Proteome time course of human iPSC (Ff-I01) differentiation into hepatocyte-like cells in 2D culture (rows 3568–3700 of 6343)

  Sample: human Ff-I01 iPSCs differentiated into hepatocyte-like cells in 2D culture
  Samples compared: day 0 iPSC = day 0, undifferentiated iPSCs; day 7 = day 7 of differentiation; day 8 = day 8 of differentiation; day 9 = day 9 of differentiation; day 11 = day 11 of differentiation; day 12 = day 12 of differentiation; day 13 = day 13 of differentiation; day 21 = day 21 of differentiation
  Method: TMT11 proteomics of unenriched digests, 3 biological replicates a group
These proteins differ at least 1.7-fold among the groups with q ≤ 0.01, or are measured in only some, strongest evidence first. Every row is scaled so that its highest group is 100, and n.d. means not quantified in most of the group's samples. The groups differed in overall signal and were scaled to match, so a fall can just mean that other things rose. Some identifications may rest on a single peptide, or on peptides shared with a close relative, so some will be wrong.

gene	description	day 0 iPSC	day 7	day 8	day 9	day 11	day 12	day 13	day 21
RAB18	Ras-related protein Rab-18	31	64	69	54	62	82	89	100
HMBOX1	Homeobox-containing protein 1	70	85	96	99	100	95	88	29
SFXN1	Sideroflexin-1	29	59	75	52	57	58	61	100
MFAP2	Microfibrillar-associated protein 2	23	57	72	77	100	96	80	27
BCL9	B-cell CLL/lymphoma 9 protein	100	37	53	66	76	52	35	29
ODR4	Protein odr-4 homolog	33	84	79	69	65	73	72	100
PRDM2	PR domain zinc finger protein 2	24	87	85	90	93	96	100	79
C6orf120	UPF0669 protein C6orf120	32	59	70	52	69	99	95	100
MOSPD2	Motile sperm domain-containing protein 2	30	71	75	60	59	75	78	100
ATP6V1C1	V-type proton ATPase subunit C 1	59	41	47	45	43	54	66	100
KATNB1	Katanin p80 WD40 repeat-containing subunit B1	100	42	51	53	45	40	37	34
DOLK	Dolichol kinase	24	31	32	34	37	39	42	100
RAD51D	DNA repair protein RAD51 homolog 4	100	48	43	45	33	30	26	21
AAR2	Protein AAR2 homolog	100	72	56	55	45	38	35	32
PHF1	PHD finger protein 1	38	100	93	65	64	65	54	35
SEMA4C	Semaphorin-4C	53	100	93	90	86	73	74	36
NEDD4L	E3 ubiquitin-protein ligase NEDD4-like	53	39	42	64	89	89	80	100
UBAP2	Ubiquitin-associated protein 2	64	100	83	77	50	36	35	37
SRSF7	Serine/arginine-rich splicing factor 7	73	100	87	87	72	60	67	40
B3GALT6	Beta-1,3-galactosyltransferase 6	34	59	62	58	67	72	100	96
OVCA2	Esterase OVCA2	36	49	43	42	37	37	44	100
POLR2J1	DNA-directed RNA polymerase II subunit RPB11-a	69	100	94	85	71	58	58	37
MTIF2	Translation initiation factor IF-2, mitochondrial	29	59	63	55	59	74	75	100
NELFB	Negative elongation factor B	86	100	84	96	87	63	61	36
LIMK2	LIM domain kinase 2	96	45	44	45	38	43	56	100
SMOX	Spermine oxidase	28	61	45	47	63	68	80	100
VTI1A	Vesicle transport through interaction with t-SNAREs homolog 1A	27	42	38	41	53	62	84	100
FUNDC2	FUN14 domain-containing protein 2	42	31	34	39	45	50	58	100
ATP13A3	Polyamine-transporting ATPase 13A3	47	37	47	58	64	79	100	89
RAB11FIP4	Rab11 family-interacting protein 4	39	43	48	75	95	81	85	100
RAB23	Ras-related protein Rab-23	39	71	73	70	85	92	100	56
SMAP	Small acidic protein	100	68	65	52	44	34	34	27
NYNRIN	Protein NYNRIN	100	36	39	41	77	85	83	60
LSM8	U6 snRNA-associated Sm-like protein LSm8	71	100	95	81	70	61	53	37
POT1	Protection of telomeres protein 1	100	99	92	72	74	63	54	37
XPNPEP1	Xaa-Pro aminopeptidase 1	100	29	36	42	45	56	67	86
SBNO1	Protein strawberry notch homolog 1	100	64	80	83	83	63	52	29
LYRM2	LYR motif-containing protein 2	33	42	41	37	40	43	67	100
MYH9	Myosin-9	65	36	41	48	62	72	79	100
DBR1	Lariat debranching enzyme	100	80	66	72	62	52	43	30
PLEKHM2	Pleckstrin homology domain-containing family M member 2	100	73	92	94	72	52	42	38
VPS39	Vam6/Vps39-like protein	43	43	44	58	56	64	66	100
WDCP	WD repeat and coiled-coil-containing protein	100	32	30	28	31	28	36	31
SRSF2	Serine/arginine-rich splicing factor 2	100	95	85	97	85	71	59	37
DNTTIP2	Deoxynucleotidyltransferase terminal-interacting protein 2	82	100	77	60	61	56	52	34
PNP	Purine nucleoside phosphorylase	80	35	29	29	27	58	78	100
SUPT6H	Transcription elongation factor SPT6	86	100	92	88	75	62	65	44
PI4KA	Phosphatidylinositol 4-kinase alpha	42	40	51	55	57	73	81	100
SEPTIN2	Septin-2	48	38	33	42	65	59	69	100
METTL2B	tRNA N(3)-cytidine methyltransferase METTL2B	100	55	51	50	41	44	32	37
PHF23	PHD finger protein 23	100	80	71	64	66	53	48	33
CCDC12	Coiled-coil domain-containing protein 12	100	91	69	70	65	55	52	39
PMF1	Polyamine-modulated factor 1	100	86	84	90	70	58	61	38
SEC14L2	SEC14-like protein 2	32	35	31	21	14	29	40	100
NT5C2	Cytosolic purine 5'-nucleotidase	28	42	55	74	70	77	65	100
LAGE3	EKC/KEOPS complex subunit LAGE3	100	58	48	55	48	36	29	28
YTHDC1	YTH domain-containing protein 1	47	100	93	87	72	71	64	35
RRAGC	Ras-related GTP-binding protein C	39	56	57	62	62	61	82	100
DNAJA1	DnaJ homolog subfamily A member 1	100	82	77	75	51	42	36	63
SCAMP4	Secretory carrier-associated membrane protein 4	33	72	74	66	70	74	75	100
EPRS1	Bifunctional glutamate/proline--tRNA ligase	100	51	56	54	53	49	47	43
RNF25	E3 ubiquitin-protein ligase RNF25	100	78	67	54	36	39	34	35
LTBP1	Latent-transforming growth factor beta-binding protein 1	26	48	58	92	91	81	100	37
RCE1	CAAX prenyl protease 2	33	96	93	80	97	100	84	73
NME1-NME2	Nucleoside diphosphate kinase	100	34	28	32	30	29	33	35
GTF2F1	General transcription factor IIF subunit 1	100	91	90	81	69	54	47	37
CHMP3	Charged multivesicular body protein 3	63	40	37	36	38	40	39	100
WASF3	Actin-binding protein WASF3	100	36	45	61	77	90	77	68
SNX5	Sorting nexin-5	84	34	39	50	58	50	57	100
SETDB1	Histone-lysine N-methyltransferase SETDB1	100	63	63	60	59	42	43	33
TBCC	Tubulin-specific chaperone C	100	66	52	56	44	37	34	38
SLC30A7	Zinc transporter 7	20	39	31	33	37	32	35	100
MTFR1	Mitochondrial fission regulator 1	36	48	49	38	55	83	98	100
LYN	Tyrosine-protein kinase Lyn	100	45	46	43	38	44	49	83
WDR3	WD repeat-containing protein 3	85	100	97	77	77	70	60	34
GABARAPL2	Gamma-aminobutyric acid receptor-associated protein-like 2	100	36	38	33	36	40	43	35
RHBDD3	Rhomboid domain-containing protein 3	33	86	84	82	74	84	100	99
CSNK2A2	Casein kinase II subunit alpha'	81	100	86	94	76	70	55	39
MTCL2	Microtubule cross-linking factor 2	11	9	11	13	13	14	17	100
CDK11B	Cyclin-dependent kinase 11B	98	100	80	91	62	55	48	46
C11orf57	NKAP domain containing 1	31	100	82	88	79	70	78	44
PHKA1	Phosphorylase b kinase regulatory subunit alpha, skeletal muscle isoform	53	59	91	100	84	69	45	21
DDT	D-dopachrome decarboxylase	82	27	26	28	27	26	30	100
DIP2C	Disco-interacting protein 2 homolog C	40	49	47	44	46	62	75	100
SUCLA2	Succinyl-CoA ligase	34	61	54	53	60	64	69	100
ALF	Stonin-1	100	51	49	48	54	51	51	28
DIS3L2	DIS3-like exonuclease 2	100	41	39	47	46	52	45	42
KIF7	Kinesin-like protein KIF7	89	81	91	89	100	97	77	36
NRM	Nurim	42	91	83	99	100	91	46	37
ZC3H4	Zinc finger CCCH domain-containing protein 4	100	89	72	76	63	48	51	38
P3H1	Prolyl 3-hydroxylase 1	37	49	67	62	74	83	100	66
NELFE	Negative elongation factor E	81	98	100	94	100	71	68	39
EIF2D	Eukaryotic translation initiation factor 2D	100	46	51	52	46	47	42	52
JMJD4	2-oxoglutarate and iron-dependent oxygenase JMJD4	42	28	25	31	24	22	30	100
OXCT1	Succinyl-CoA:3-ketoacid coenzyme A transferase 1, mitochondrial	90	91	100	94	96	78	74	35
LIN7A	Protein lin-7 homolog A	36	36	37	42	42	47	61	100
RCHY1	RING finger and CHY zinc finger domain-containing protein 1	100	33	31	45	54	60	49	36
MTHFD1L	Monofunctional C1-tetrahydrofolate synthase, mitochondrial	93	100	70	48	61	59	67	32
TLN1	Talin-1	71	34	38	52	62	75	77	100
CCDC25	Coiled-coil domain-containing protein 25	100	21	23	33	36	34	33	34
PPIL1	Peptidyl-prolyl cis-trans isomerase-like 1	100	71	66	64	56	54	51	42
TMEM170A	Transmembrane protein 170A	25	75	70	48	61	90	100	79
MMAB	Corrinoid adenosyltransferase MMAB	33	50	44	44	54	69	100	87
STAM2	Signal transducing adapter molecule 2	44	44	47	55	59	79	81	100
TRIO	Triple functional domain protein	100	39	48	58	74	91	86	80
SLC12A2	Solute carrier family 12 member 2	54	83	84	100	72	54	56	28
ARPP19	cAMP-regulated phosphoprotein 19	100	23	18	28	36	35	37	35
RUFY3	Protein RUFY3	60	38	43	60	95	100	88	56
MARCKS	Myristoylated alanine-rich C-kinase substrate	60	26	37	77	100	73	81	50
GSPT1	Eukaryotic peptide chain release factor GTP-binding subunit ERF3A	100	44	45	51	40	41	35	36
ARHGAP39	Rho GTPase-activating protein 39	43	86	91	92	86	98	100	40
ANTXR1	Anthrax toxin receptor 1	100	67	72	78	54	40	35	20
ETFRF1	Electron transfer flavoprotein regulatory factor 1	17	19	24	24	22	29	32	100
MED10	Mediator of RNA polymerase II transcription subunit 10	57	100	84	82	71	58	63	39
HDGFL2	Hepatoma-derived growth factor-related protein 2	88	99	100	93	85	69	58	38
FAM83F	Protein FAM83F	36	93	82	89	100	91	90	55
POGLUT1	Protein O-glucosyltransferase 1	51	82	99	88	99	100	94	39
HSPB11	Intraflagellar transport protein 25 homolog	100	23	22	27	23	31	32	36
RABIF	Guanine nucleotide exchange factor MSS4	37	41	47	45	42	45	48	100
TXNL1	Thioredoxin-like protein 1	100	57	49	52	42	36	34	48
BICRA	BRD4-interacting chromatin-remodeling complex-associated protein	67	100	81	68	77	71	67	36
NAA10	N-alpha-acetyltransferase 10	100	45	44	47	43	36	30	33
CRNKL1	Crooked neck-like protein 1	59	100	91	84	66	63	50	37
VIRMA	Protein virilizer homolog	79	100	95	86	76	69	68	40
MTMR12	Myotubularin-related protein 12	100	43	40	42	36	36	30	51
PA2G4	Proliferation-associated protein 2G4	100	52	44	54	50	40	37	33
SLC35E1	Solute carrier family 35 member E1	32	42	38	34	54	68	73	100
PPHLN1	Periphilin-1	56	100	87	78	73	58	57	37
EMC8	ER membrane protein complex subunit 8	39	100	86	77	44	48	40	34
MYL6	Myosin light polypeptide 6	78	38	43	53	68	74	86	100
TP53I3	Quinone oxidoreductase PIG3	100	25	25	38	38	36	49	60
MAL2	Protein MAL2	37	59	77	90	100	93	90	53
NDUFAF1	Complex I intermediate-associated protein 30, mitochondrial	55	47	38	35	43	53	66	100